# Proteome of Collimonas pratensis PMB3(1) in iron- and magnesium-depleted medium with or without biotite, compared with complete medium

Collimonas pratensis PMB3(1) is a soil bacterium that weathers minerals. It acidifies its surroundings through a glucose-methanol-choline oxidoreductase that produces gluconic acid, and it chelates iron with the siderophore malleobactin. Cells were grown for 20 hours on glucose in a Bushnell-Haas minimal medium under three conditions: depleted of iron and magnesium, depleted but supplied with biotite particles as the only source of those elements, or complete. Biotite is an iron- and magnesium-bearing mica common in granitic forest soils.

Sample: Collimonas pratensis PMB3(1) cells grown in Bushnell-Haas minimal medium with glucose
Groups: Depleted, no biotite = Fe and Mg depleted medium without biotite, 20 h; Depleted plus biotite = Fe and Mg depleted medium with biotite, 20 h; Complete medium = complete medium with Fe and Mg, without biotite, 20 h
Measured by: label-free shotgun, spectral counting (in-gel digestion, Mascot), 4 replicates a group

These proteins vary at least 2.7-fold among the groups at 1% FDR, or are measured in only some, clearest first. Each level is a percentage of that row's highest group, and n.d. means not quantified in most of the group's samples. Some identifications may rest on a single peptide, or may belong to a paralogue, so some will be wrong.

COLLI_v1_240058 (Membrane fusion protein); Depleted, no biotite = 100, Depleted plus biotite = 66, Complete medium = 3
COLLI_v1_400083 (conserved exported protein of unknown function); Depleted, no biotite = 100, Depleted plus biotite = 10, Complete medium = 89
COLLI_v1_630019 (glyoxylate carboligase); Depleted, no biotite = n.d., Depleted plus biotite = 6, Complete medium = 100
COLLI_v1_10067 (AhpC/TSA family protein); Depleted, no biotite = 64, Depleted plus biotite = 11, Complete medium = 100
COLLI_v1_220058 (putative D-alanine--poly(phosphoribitol) ligase); Depleted, no biotite = 8, Depleted plus biotite = 100, Complete medium = 6
COLLI_v1_170244 (Vault inter-alpha-trypsin domain protein); Depleted, no biotite = 100, Depleted plus biotite = 9, Complete medium = 80
COLLI_v1_10092 (Signal transduction histidine kinase CheA); Depleted, no biotite = 10, Depleted plus biotite = 100, Complete medium = 15
COLLI_v1_380024 (alkyl hydroperoxide reductase, AhpF component); Depleted, no biotite = 19, Depleted plus biotite = 100, Complete medium = 9
COLLI_v1_140053 (Glycosyltransferase, WecB/TagA/CpsF family protein); Depleted, no biotite = 100, Depleted plus biotite = 10, Complete medium = 81
COLLI_v1_290017 (Phosphate starvation-inducible protein PsiF); Depleted, no biotite = 32, Depleted plus biotite = 8, Complete medium = 100
COLLI_v1_140054 (UTP--glucose-1-phosphate uridylyltransferase); Depleted, no biotite = 37, Depleted plus biotite = 100, Complete medium = 9
COLLI_v1_500016 (Dynamin family protein); Depleted, no biotite = 11, Depleted plus biotite = 100, Complete medium = n.d.
COLLI_v1_200232 (Tat (Twin-arginine translocation) pathway signal sequence domain protein); Depleted, no biotite = 100, Depleted plus biotite = 13, Complete medium = 81
COLLI_v1_110046 (Putative lipoprotein); Depleted, no biotite = 69, Depleted plus biotite = 13, Complete medium = 100
COLLI_v1_460111 (lipoyl synthase); Depleted, no biotite = 10, Depleted plus biotite = 100, Complete medium = 13
COLLI_v1_200027 (conserved protein of unknown function); Depleted, no biotite = 16, Depleted plus biotite = 100, Complete medium = 15
COLLI_v1_200153 (4-hydroxy-3-methylbut-2-en-1-yl diphosphate synthase (flavodoxin)); Depleted, no biotite = 14, Depleted plus biotite = 100, Complete medium = 10
COLLI_v1_380017 (Putative 3-oxopropanoate dehydrogenase); Depleted, no biotite = 64, Depleted plus biotite = 100, Complete medium = 19
COLLI_v1_380002 (CmlA_N domain-containing protein); Depleted, no biotite = 17, Depleted plus biotite = 100, Complete medium = 15
COLLI_v1_460136 (conserved exported protein of unknown function); Depleted, no biotite = 100, Depleted plus biotite = 23, Complete medium = 96
COLLI_v1_240012 (CVNH domain protein); Depleted, no biotite = 47, Depleted plus biotite = 14, Complete medium = 100
COLLI_v1_260119 (ABC transporter ATP-binding protein YbiT); Depleted, no biotite = 34, Depleted plus biotite = 100, Complete medium = 12
COLLI_v1_240009 (cobalamin-independent homocysteine transmethylase); Depleted, no biotite = 36, Depleted plus biotite = 100, Complete medium = 37
COLLI_v1_200303 (Putative histone H1-like HC2); Depleted, no biotite = 95, Depleted plus biotite = 27, Complete medium = 100
COLLI_v1_180099 (conserved protein of unknown function); Depleted, no biotite = 100, Depleted plus biotite = 58, Complete medium = 31
COLLI_v1_170238 (L-threonine dehydrogenase); Depleted, no biotite = 38, Depleted plus biotite = 100, Complete medium = 19
COLLI_v1_70014 (Bacterial OB fold family protein); Depleted, no biotite = 50, Depleted plus biotite = 11, Complete medium = 100
COLLI_v1_270059 (conserved protein of unknown function); Depleted, no biotite = 32, Depleted plus biotite = 100, Complete medium = 18
COLLI_v1_180048 (L-lactate dehydrogenase); Depleted, no biotite = 100, Depleted plus biotite = 59, Complete medium = 31
COLLI_v1_490014 (50S ribosomal subunit protein L24); Depleted, no biotite = 100, Depleted plus biotite = 35, Complete medium = 97
COLLI_v1_200117 (Diguanylate cyclase domain protein); Depleted, no biotite = 30, Depleted plus biotite = 100, Complete medium = 38
COLLI_v1_220047 (isocitrate lyase); Depleted, no biotite = 44, Depleted plus biotite = 100, Complete medium = 25
COLLI_v1_270058 (RHS repeat-associated protein); Depleted, no biotite = 20, Depleted plus biotite = 100, Complete medium = 25
COLLI_v1_200240 (putative type VI secretion system effector Hcp1 famil protein); Depleted, no biotite = 87, Depleted plus biotite = 100, Complete medium = 16
COLLI_v1_270028 (1-hydroxy-2-methyl-2-(E)-butenyl 4-diphosphate reductase); Depleted, no biotite = 23, Depleted plus biotite = 100, Complete medium = 26
COLLI_v1_540068 (SWIB/MDM2 domain protein); Depleted, no biotite = 100, Depleted plus biotite = 26, Complete medium = 88
COLLI_v1_640007 (sulfate adenylyltransferase subunit 1); Depleted, no biotite = 27, Depleted plus biotite = 100, Complete medium = 45
COLLI_v1_670017 (Mg(2(+)) importing P-type ATPase); Depleted, no biotite = 69, Depleted plus biotite = 100, Complete medium = 30
COLLI_v1_380050 (Iron(III) transport system substrate-binding protein); Depleted, no biotite = 50, Depleted plus biotite = 19, Complete medium = 100
COLLI_v1_400032 (conserved exported protein of unknown function); Depleted, no biotite = 87, Depleted plus biotite = 28, Complete medium = 100
COLLI_v1_130038 (Urea ABC transporter, urea binding protein); Depleted, no biotite = 16, Depleted plus biotite = 64, Complete medium = 100
COLLI_v1_690041 (conserved protein of unknown function); Depleted, no biotite = 100, Depleted plus biotite = 37, Complete medium = 85
COLLI_v1_10033 (glycolate dehydrogenase, putative FAD-linked subunit); Depleted, no biotite = 100, Depleted plus biotite = 74, Complete medium = 28
COLLI_v1_200046 (Alpha-ketoglutaric semialdehyde dehydrogenase 2); Depleted, no biotite = 23, Depleted plus biotite = 100, Complete medium = 29
COLLI_v1_200151 (putative membrane protein); Depleted, no biotite = 26, Depleted plus biotite = 100, Complete medium = 38
COLLI_v1_200334 (Metallophos domain-containing protein); Depleted, no biotite = 19, Depleted plus biotite = 100, Complete medium = 31
COLLI_v1_200138 (Periplasmic binding s and sugar binding domain of LacI family protein); Depleted, no biotite = 22, Depleted plus biotite = 37, Complete medium = 100
COLLI_v1_540058 (Histone H1-like nucleoHC2 family protein); Depleted, no biotite = 100, Depleted plus biotite = 29, Complete medium = 91
COLLI_v1_20287 (conserved protein of unknown function); Depleted, no biotite = 63, Depleted plus biotite = 26, Complete medium = 100
COLLI_v1_140044 (Capsule polysaccharide export protein); Depleted, no biotite = 97, Depleted plus biotite = 22, Complete medium = 100
COLLI_v1_140069 (DNA translocase FtsK 2); Depleted, no biotite = 34, Depleted plus biotite = 100, Complete medium = 33
COLLI_v1_30020 (Bacterial extracellular solute-binding s, 5 Middle family protein); Depleted, no biotite = 18, Depleted plus biotite = 31, Complete medium = 100
COLLI_v1_190114 (Adenylate cyclase); Depleted, no biotite = 88, Depleted plus biotite = 25, Complete medium = 100
COLLI_v1_140040 (conserved exported protein of unknown function); Depleted, no biotite = 100, Depleted plus biotite = 33, Complete medium = 62
COLLI_v1_260030 (Membrane-bound lytic murein transglycosylase D precursor); Depleted, no biotite = 66, Depleted plus biotite = 27, Complete medium = 100
COLLI_v1_270049 (putative type VI secretion system); Depleted, no biotite = 19, Depleted plus biotite = 24, Complete medium = 100
COLLI_v1_460308 (Indolepyruvate ferredoxin oxidoreductase, alpha and beta subunits / phenylalanine); Depleted, no biotite = 24, Depleted plus biotite = 100, Complete medium = 30
COLLI_v1_180058 (ATP-dependent Clp protease ATP-binding subunit ClpX); Depleted, no biotite = 28, Depleted plus biotite = 100, Complete medium = 38
COLLI_v1_490011 (50S ribosomal subunit protein L29); Depleted, no biotite = 100, Depleted plus biotite = 33, Complete medium = 87
COLLI_v1_200118 (Amino acid adenylation domain protein); Depleted, no biotite = 28, Depleted plus biotite = 100, Complete medium = 73
COLLI_v1_20088 (Lipid A export ATP-binding/permease protein MsbA); Depleted, no biotite = 31, Depleted plus biotite = 100, Complete medium = 47
COLLI_v1_200047 (conserved protein of unknown function); Depleted, no biotite = 33, Depleted plus biotite = 100, Complete medium = 33
COLLI_v1_130090 (TonB family C-terminal domain protein); Depleted, no biotite = 80, Depleted plus biotite = 36, Complete medium = 100
COLLI_v1_20198 (transcription antiterminator and regulator of RNA stability); Depleted, no biotite = 100, Depleted plus biotite = 29, Complete medium = 86
COLLI_v1_630044 (Bacterial regulatory s, gntR family protein); Depleted, no biotite = 70, Depleted plus biotite = 28, Complete medium = 100
COLLI_v1_290055 (Peptidase M20/M25/M40 family protein); Depleted, no biotite = 31, Depleted plus biotite = 60, Complete medium = 100
COLLI_v1_380008 (5-carboxymethylaminomethyluridine-tRNA synthase subunit MnmG); Depleted, no biotite = 36, Depleted plus biotite = 100, Complete medium = 29
COLLI_v1_190133 (SPFH domain / Band 7 family protein); Depleted, no biotite = 31, Depleted plus biotite = 74, Complete medium = 100
COLLI_v1_190137 (conserved protein of unknown function); Depleted, no biotite = 30, Depleted plus biotite = 100, Complete medium = 50
COLLI_v1_130104 (conserved exported protein of unknown function); Depleted, no biotite = 100, Depleted plus biotite = 34, Complete medium = 58
COLLI_v1_260094 (Bacterial extracellular solute-binding s, 3 family protein); Depleted, no biotite = 36, Depleted plus biotite = 40, Complete medium = 100
COLLI_v1_170083 (Efflux transporter, outer membrane factor (OMF) lipo, NodT family protein); Depleted, no biotite = 74, Depleted plus biotite = 33, Complete medium = 100
COLLI_v1_200074 (Putative tyrosine-protein kinase EpsB); Depleted, no biotite = 32, Depleted plus biotite = 100, Complete medium = 43
COLLI_v1_490010 (50S ribosomal subunit protein L16); Depleted, no biotite = 100, Depleted plus biotite = 37, Complete medium = 94
COLLI_v1_170276 (Polyhydroxyalkanoate depolymerase, intracellular family protein); Depleted, no biotite = 57, Depleted plus biotite = 100, Complete medium = 35
COLLI_v1_200416 (Phospholipase/lecithinase/hemolysin); Depleted, no biotite = 100, Depleted plus biotite = 35, Complete medium = 85
COLLI_v1_90029 (HEAT repeats family protein); Depleted, no biotite = 49, Depleted plus biotite = 35, Complete medium = 100
COLLI_v1_540060 (Ribonucleoside-diphosphate reductase subunit beta); Depleted, no biotite = 37, Depleted plus biotite = 100, Complete medium = 46

Many proteins that differ sit apart in the biotite cultures, while the two biotite-free media look alike. Examples are the chemotaxis kinase CheA, alkyl hydroperoxide reductase AhpF and lipoyl synthase, which peak with biotite, and several exported proteins and a glycosyltransferase, which are much lower there. Glyoxylate carboligase and a phosphate starvation-inducible PsiF protein are highest in complete medium.